## Proteomes of human A549 and NCI-H358 lung carcinoma cells over hours of co-culture with antigen-specific CD8 T cells (1 to 196 of 1176)

Two human lung carcinoma cell lines were labelled with heavy amino acids and then co-cultured for 2, 4 or 6 hours with donor CD8 T cells engineered to carry a T cell receptor that recognises the melanoma antigen MART-1. Because the cells were lysed together without separation, tumor-derived proteins are picked out by their heavy label, which marks protein made before co-culture. Control tumor cells were kept in the same medium without T cells, and their lysate was mixed with T cell lysate afterwards so that the samples resemble the co-cultures.

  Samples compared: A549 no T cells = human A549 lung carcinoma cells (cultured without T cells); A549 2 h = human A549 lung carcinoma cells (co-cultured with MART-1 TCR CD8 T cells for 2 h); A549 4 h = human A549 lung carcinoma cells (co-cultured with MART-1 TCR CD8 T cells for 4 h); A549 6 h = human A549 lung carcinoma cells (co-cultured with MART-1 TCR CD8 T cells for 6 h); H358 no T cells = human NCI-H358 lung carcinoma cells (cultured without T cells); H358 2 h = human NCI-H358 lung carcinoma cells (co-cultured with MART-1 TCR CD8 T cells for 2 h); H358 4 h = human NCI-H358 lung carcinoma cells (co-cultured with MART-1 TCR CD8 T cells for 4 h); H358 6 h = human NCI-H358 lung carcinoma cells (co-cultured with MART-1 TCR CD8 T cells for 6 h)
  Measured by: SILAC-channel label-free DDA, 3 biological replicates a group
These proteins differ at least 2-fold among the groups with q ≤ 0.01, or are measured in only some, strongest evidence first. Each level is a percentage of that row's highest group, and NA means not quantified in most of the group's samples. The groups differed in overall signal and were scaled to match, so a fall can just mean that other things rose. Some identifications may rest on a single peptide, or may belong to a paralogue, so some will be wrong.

gene	protein	A549 no T cells	A549 2 h	A549 4 h	A549 6 h	H358 no T cells	H358 2 h	H358 4 h	H358 6 h
ALDH1A1	Aldehyde dehydrogenase 1A1	100	99	88	90	NA	<1	<1	<1
AKR1C3	Aldo-keto reductase family 1 member C3	85	100	89	88	NA	NA	<1	NA
ALDH3A1	Aldehyde dehydrogenase, dimeric NADP-preferring	84	100	83	89	<1	<1	<1	<1
MAP1B	Microtubule-associated protein 1B	55	55	46	46	100	<1	<1	NA
ALDH2	Aldehyde dehydrogenase, mitochondrial	89	90	100	90	NA	<1	NA	NA
AKR1B1	Aldo-keto reductase family 1 member B1	88	99	83	100	<1	<1	<1	<1
DHRS2	Dehydrogenase/reductase SDR family member 2, mitochondrial	NA	<1	NA	NA	79	97	100	64
PTGR1	Prostaglandin reductase 1	92	89	82	100	NA	NA	<1	<1
LGALS3BP	Galectin-3-binding protein	<1	<1	<1	<1	100	56	65	78
TP53I3	Quinone oxidoreductase PIG3	70	100	76	92	1	2	2	<1
HSPA2	Heat shock-related 70 kDa protein 2	100	79	82	74	NA	<1	2	2
EVPL	Envoplakin	1	7	3	3	100	77	86	100
NT5E	5'-nucleotidase	1	3	2	<1	100	65	78	88
PFKP	ATP-dependent 6-phosphofructokinase, platelet type	95	100	77	100	2	4	5	2
CTNNB1	Catenin beta-1	3	2	4	2	81	97	100	68
ANXA4	Annexin A4	98	91	95	100	6	4	6	6
CSRP1	Cysteine and glycine-rich protein 1	100	66	42	59	<1	2	1	2
TLN1	Talin-1	100	91	86	80	5	9	10	10
HMGB2	High mobility group protein B2	3	4	2	5	90	48	60	100
CTSC	Dipeptidyl peptidase 1	8	4	8	8	82	71	75	100
CTNNA1	Catenin alpha-1	8	11	10	8	100	86	85	80
MUC5B	Mucin-5B	83	100	95	76	2	NA	2	NA
CAVIN1	Caveolae-associated protein 1	100	84	92	91	3	5	4	5
FDXR	NADPH:adrenodoxin oxidoreductase, mitochondrial	95	87	78	100	3	3	4	NA
CDH1	Cadherin-1	2	3	2	4	83	86	72	100
CALD1	Caldesmon	100	77	76	80	4	2	2	2
TGM2	Protein-glutamine gamma-glutamyltransferase 2	99	100	98	93	7	13	13	10
ENDOD1	Endonuclease domain-containing 1 protein	NA	2	3	NA	80	90	100	48
SRC	Proto-oncogene tyrosine-protein kinase Src	87	100	89	98	NA	2	4	3
PGD	6-phosphogluconate dehydrogenase, decarboxylating	96	100	84	94	7	9	8	5
HLA-H	Putative HLA class I histocompatibility antigen, alpha chain H	4	2	4	4	100	93	60	98
EPB41L1	Band 4.1-like protein 1	92	100	73	71	NA	4	3	4
UACA	Uveal autoantigen with coiled-coil domains and ankyrin repeats	100	69	52	48	6	4	3	10
TXNRD1	Thioredoxin reductase 1, cytoplasmic	100	86	77	87	7	10	11	11
BLVRB	Flavin reductase (NADPH)	87	92	88	100	9	8	11	11
OCIAD2	OCIA domain-containing protein 2	8	8	4	3	100	62	100	69
AP2A2	AP-2 complex subunit alpha-2	64	85	68	100	NA	8	3	4
S100P	Protein S100-P	11	10	10	9	88	79	76	100
LIMA1	LIM domain and actin-binding protein 1	5	2	2	2	100	57	69	55
NPC2	NPC intracellular cholesterol transporter 2	10	9	10	7	67	46	54	100
SLC16A3	Monocarboxylate transporter 4	7	3	8	7	69	100	86	72
PDP1	[Pyruvate dehydrogenase [acetyl-transferring]]-phosphatase 1, mitochondrial	NA	3	NA	3	81	100	98	95
IGF2BP3	Insulin-like growth factor 2 mRNA-binding protein 3	100	74	66	67	6	9	4	4
CD109	CD109 antigen	8	7	7	8	86	62	100	99
GLRX	Glutaredoxin-1	96	100	98	83	4	5	4	13
FAM3C	Protein FAM3C	3	3	11	5	45	50	46	100
CRIP2	Cysteine-rich protein 2	6	7	5	5	82	90	77	100
CD276	CD276 antigen	NA	2	2	3	100	50	42	93
F11R	Junctional adhesion molecule A	13	9	7	7	92	61	83	100
RDX	Radixin	100	77	61	86	7	13	17	7
TBCB	Tubulin-folding cofactor B	46	100	68	60	7	7	4	5
ANP32E	Acidic leucine-rich nuclear phosphoprotein 32 family member E	12	7	8	10	100	56	47	83
GPI	Glucose-6-phosphate isomerase	96	100	83	96	19	19	19	12
UQCC2	Ubiquinol-cytochrome c reductase complex assembly factor 2	3	4	9	NA	80	61	76	100
PLOD2	Procollagen-lysine,2-oxoglutarate 5-dioxygenase 2	70	100	70	77	3	22	12	8
DSP	Desmoplakin	7	15	11	9	71	100	64	57
UGDH	UDP-glucose 6-dehydrogenase	85	97	77	100	13	17	12	10
GRHPR	Glyoxylate reductase/hydroxypyruvate reductase	92	93	100	99	18	13	9	18
LACTB2	Endoribonuclease LACTB2	90	100	99	87	17	11	12	13
DBN1	Drebrin	100	94	72	96	NA	NA	NA	6
NUMA1	Nuclear mitotic apparatus protein 1	26	15	20	14	82	71	100	82
COA7	Cytochrome c oxidase assembly factor 7	10	4	6	7	100	25	81	90
MGST1	Microsomal glutathione S-transferase 1	83	79	76	100	9	17	10	8
RRAS	Ras-related protein R-Ras	39	76	85	100	NA	3	4	NA
ATP1B1	Sodium/potassium-transporting ATPase subunit beta-1	15	10	10	7	80	49	58	100
FXR2	RNA-binding protein FXR2	91	65	79	100	3	14	17	5
PGRMC1	Membrane-associated progesterone receptor component 1	13	13	7	12	91	49	75	100
NASP	Nuclear autoantigenic sperm protein	13	10	10	9	72	49	72	100
DUT	Deoxyuridine 5'-triphosphate nucleotidohydrolase, mitochondrial	11	12	8	11	70	49	53	100
S100A13	Protein S100-A13	13	12	7	10	70	45	45	100
PGM2	Phosphopentomutase	1	6	8	5	55	100	75	29
ATP1A1	Sodium/potassium-transporting ATPase subunit alpha-1	21	20	20	21	95	80	100	84
HTATIP2	Protein HTATIP2	73	100	91	88	NA	7	5	NA
ZNF185	Zinc finger protein 185	8	6	8	5	100	68	80	94
PFAS	Phosphoribosylformylglycinamidine synthase	89	95	71	100	8	14	5	8
LGALS3	Galectin-3	13	14	12	12	79	58	75	100
LCP1	Plastin-2	12	13	12	14	69	69	51	100
CHP1	Calcineurin B homologous protein 1	22	10	14	4	53	38	57	100
EGFR	Epidermal growth factor receptor	94	84	100	79	NA	2	5	NA
PNPO	Pyridoxine-5'-phosphate oxidase	100	95	77	99	12	4	12	44
CTPS1	CTP synthase 1	95	84	81	100	11	21	10	6
PAPSS2	Bifunctional 3'-phosphoadenosine 5'-phosphosulfate synthase 2	29	48	96	100	NA	2	5	NA
TXNDC5	Thioredoxin domain-containing protein 5	18	17	13	14	86	43	68	100
OGDH	2-oxoglutarate dehydrogenase complex component E1	92	98	98	100	13	22	12	7
PPT1	Palmitoyl-protein thioesterase 1	8	7	9	9	87	55	67	100
ERGIC1	Endoplasmic reticulum-Golgi intermediate compartment protein 1	85	75	80	100	14	13	20	7
PALLD	Palladin	91	100	78	89	11	14	13	7
ASS1	Argininosuccinate synthase	65	88	100	86	4	9	4	NA
RAB27A	Ras-related protein Rab-27A	NA	9	4	5	82	66	100	62
BSG	Basigin	20	17	12	15	100	56	65	74
ACLY	ATP-citrate synthase	90	100	76	94	10	12	10	5
ITGA6	Integrin alpha-6	12	11	16	9	64	42	55	100
LMNB1	Lamin-B1	20	15	17	17	100	58	66	95
HLA-C	HLA class I histocompatibility antigen, C alpha chain	12	12	11	5	78	100	41	70
G6PD	Glucose-6-phosphate 1-dehydrogenase	85	100	74	88	18	30	24	15
AK2	Adenylate kinase 2, mitochondrial	22	14	21	19	100	60	64	100
CLUH	Clustered mitochondria protein homolog	100	88	85	82	NA	9	6	NA
PALM2AKAP2	PALM2-AKAP2 fusion protein	5	2	2	3	64	19	30	100
DDX24	ATP-dependent RNA helicase DDX24	54	83	100	86	17	43	23	4
PAFAH1B1	Platelet-activating factor acetylhydrolase IB subunit beta	38	100	76	84	NA	5	NA	NA
PYCR1	Pyrroline-5-carboxylate reductase 1, mitochondrial	14	20	14	13	91	83	100	68
LAP3	Cytosol aminopeptidase	17	19	18	17	86	79	76	100
SEC23IP	SEC23-interacting protein	100	77	59	66	NA	5	NA	NA
ITGB4	Integrin beta-4	19	27	19	15	100	81	79	91
UQCRC1	Cytochrome b-c1 complex subunit 1, mitochondrial	99	98	100	94	21	25	25	18
LAMB3	Laminin subunit beta-3	7	NA	NA	6	54	100	54	29
DIAPH1	Protein diaphanous homolog 1	8	10	8	4	27	81	84	100
PEPD	Xaa-Pro dipeptidase	100	75	71	76	14	15	10	4
NELFA	Negative elongation factor A	NA	3	3	NA	67	67	83	100
GCA	Grancalcin	6	NA	5	5	59	42	42	100
THYN1	Thymocyte nuclear protein 1	NA	4	NA	3	58	37	43	100
RPRD1B	Regulation of nuclear pre-mRNA domain-containing protein 1B	13	16	18	13	100	61	66	99
FASN	Fatty acid synthase	19	23	16	19	63	100	93	64
FAM114A1	Protein NOXP20	100	83	73	71	10	13	7	18
MYH10	Myosin-10	100	75	70	84	NA	2	2	4
UQCRC2	Cytochrome b-c1 complex subunit 2, mitochondrial	83	100	96	90	14	16	22	12
NHERF2	Na(+)/H(+) exchange regulatory cofactor NHE-RF2	17	13	16	6	100	42	42	96
PDXK	Pyridoxal kinase	78	84	89	100	14	14	23	10
CTNND1	Catenin delta-1	22	21	17	17	100	74	78	82
NUP50	Nuclear pore complex protein Nup50	11	7	8	4	97	43	69	100
FAM107B	Protein FAM107B	100	64	86	58	NA	NA	NA	5
SAR1A	Small COPII coat GTPase SAR1A	57	64	64	100	11	20	14	7
AKR1A1	Aldo-keto reductase family 1 member A1	99	95	77	100	6	10	9	7
HYOU1	Hypoxia up-regulated protein 1	26	20	22	23	97	81	100	97
AK3	GTP:AMP phosphotransferase AK3, mitochondrial	100	80	96	82	16	11	16	20
RCC2	Protein RCC2	10	15	17	17	88	100	97	66
S100A4	Protein S100-A4	100	83	69	67	26	13	19	27
PON2	Serum paraoxonase/arylesterase 2	85	90	97	100	15	10	16	16
METAP2	Methionine aminopeptidase 2	73	93	64	100	4	27	3	33
RAB14	Ras-related protein Rab-14	18	24	22	24	100	81	81	79
SH3GLB2	Endophilin-B2	21	12	9	13	83	50	44	100
TNFAIP2	Tumor necrosis factor alpha-induced protein 2	100	87	51	60	12	21	27	4
ABCC4	ATP-binding cassette sub-family C member 4	100	62	92	88	NA	12	4	NA
ITGAV	Integrin alpha-V	16	14	15	12	80	44	52	100
BAIAP2	BAR/IMD domain-containing adapter protein 2	NA	NA	3	NA	89	98	100	89
BAG3	BAG family molecular chaperone regulator 3	84	100	79	86	4	12	22	8
LDHB	L-lactate dehydrogenase B chain	100	93	95	86	27	29	31	20
CKB	Creatine kinase B-type	NA	5	NA	NA	53	100	41	52
CD44	CD44 antigen	100	69	79	68	23	12	19	27
CAPG	Macrophage-capping protein	17	17	15	16	81	82	62	100
CAPN2	Calpain-2 catalytic subunit	94	90	91	100	17	34	22	16
ZRANB2	Zinc finger Ran-binding domain-containing protein 2	9	11	9	8	93	49	85	100
ETHE1	Persulfide dioxygenase ETHE1, mitochondrial	79	90	87	100	12	8	18	27
TUBA4A	Tubulin alpha-4A chain	100	75	84	94	18	28	20	20
LMNA	Prelamin-A/C	21	17	19	17	100	57	54	91
CBX5	Chromobox protein homolog 5	13	13	14	14	60	35	59	100
TIMM8A	Mitochondrial import inner membrane translocase subunit Tim8 A	14	9	5	4	100	59	33	49
IL18	Interleukin-18	100	91	60	98	11	22	6	5
ACADVL	Very long-chain specific acyl-CoA dehydrogenase, mitochondrial	97	85	100	93	10	15	17	13
PTGES2	Prostaglandin E synthase 2	7	8	9	10	100	47	74	67
FAM98B	Protein FAM98B	3	100	2	2	12	60	9	9
LPP	Lipoma-preferred partner	97	100	69	85	NA	10	6	NA
NUP153	Nuclear pore complex protein Nup153	17	14	10	12	96	46	66	100
GRIPAP1	GRIP1-associated protein 1	9	6	8	4	30	24	29	100
ADPRS	ADP-ribosylhydrolase ARH3	NA	6	5	12	48	34	43	100
CRIP1	Cysteine-rich protein 1	50	100	49	66	NA	4	13	5
RNPEP	Aminopeptidase B	88	95	87	100	18	41	16	13
UBE2K	Ubiquitin-conjugating enzyme E2 K	10	10	15	9	68	64	78	100
MYBBP1A	Myb-binding protein 1A	63	93	88	100	25	24	9	8
MYO18A	Unconventional myosin-XVIIIa	83	100	80	87	10	25	10	6
DCTN1	Dynactin subunit 1	65	100	75	87	10	15	11	13
UCHL3	Ubiquitin carboxyl-terminal hydrolase isozyme L3	17	16	13	11	55	63	56	100
ATAD3A	ATPase family AAA domain-containing protein 3A	17	10	15	14	70	100	80	46
DNM1L	Dynamin-1-like protein	77	100	52	57	7	21	20	13
NCEH1	Neutral cholesterol ester hydrolase 1	97	75	85	100	8	15	18	9
ERAP1	Endoplasmic reticulum aminopeptidase 1	NA	6	6	NA	87	82	100	66
NELFE	Negative elongation factor E	9	5	NA	12	58	69	50	100
NQO1	NAD(P)H dehydrogenase [quinone] 1	85	100	92	88	28	32	23	18
CDA	Cytidine deaminase	14	12	9	6	46	36	62	100
CKAP5	Cytoskeleton-associated protein 5	75	100	88	77	8	21	19	9
BLVRA	Biliverdin reductase A	76	65	100	89	8	15	11	13
ARHGEF1	Rho guanine nucleotide exchange factor 1	100	79	93	91	NA	14	5	17
DECR1	2,4-dienoyl-CoA reductase [(3E)-enoyl-CoA-producing], mitochondrial	100	84	87	94	33	36	34	11
ERMP1	Endoplasmic reticulum metallopeptidase 1	73	67	100	78	NA	8	13	4
UQCRQ	Cytochrome b-c1 complex subunit 8	100	57	45	48	18	12	11	9
LZIC	Protein LZIC	7	5	7	7	49	44	33	100
HAGH	Hydroxyacylglutathione hydrolase, mitochondrial	46	100	38	85	12	6	13	13
PSPC1	Paraspeckle component 1	18	16	18	17	83	71	92	100
BCAS2	Pre-mRNA-splicing factor SPF27	20	11	17	19	56	57	77	100
PDXDC1	Pyridoxal-dependent decarboxylase domain-containing protein 1	72	97	100	91	NA	30	9	18
DNAJC3	DnaJ homolog subfamily C member 3	16	10	12	13	83	77	100	74
RRBP1	Ribosome-binding protein 1	100	76	86	71	20	26	32	27
STAT1	Signal transducer and activator of transcription 1-alpha/beta	100	33	67	47	5	15	18	20
ETFB	Electron transfer flavoprotein subunit beta	79	66	100	78	26	21	33	20
ERO1A	ERO1-like protein alpha	24	22	21	18	100	91	94	93
BASP1	Brain acid soluble protein 1	100	73	79	70	22	18	15	28
TPM3	Tropomyosin alpha-3 chain	17	15	16	14	68	49	64	100
USP9X	Ubiquitin carboxyl-terminal hydrolase 9X	100	83	91	32	NA	9	16	5
MYO1C	Unconventional myosin-Ic	26	100	75	95	6	12	NA	NA
ANXA7	Annexin A7	76	100	62	83	8	16	45	20
ABHD11	sn-1-specific diacylglycerol lipase ABHD11	12	3	11	11	100	55	41	83
GSTO1	Glutathione S-transferase omega-1	87	88	100	85	25	31	17	35
HSPA5	Endoplasmic reticulum chaperone BiP	24	19	20	20	88	55	65	100
RAD21	Double-strand-break repair protein rad21 homolog	NA	7	4	7	46	63	100	38
CDKN2AIP	CDKN2A-interacting protein	14	8	4	8	100	59	58	50
ISOC2	Isochorismatase domain-containing protein 2	100	50	63	76	12	18	10	6

Most of the contrast is between the two lines, not between time points. A549 cells carry high levels of aldo-keto reductases and aldehyde dehydrogenases (AKR1C3, AKR1B1, ALDH3A1, ALDH1A1) along with PGD and PTGR1, consistent with the constitutive NRF2 antioxidant activity known in this line. NCI-H358 cells are instead rich in epithelial adhesion proteins such as E-cadherin, alpha-catenin and envoplakin.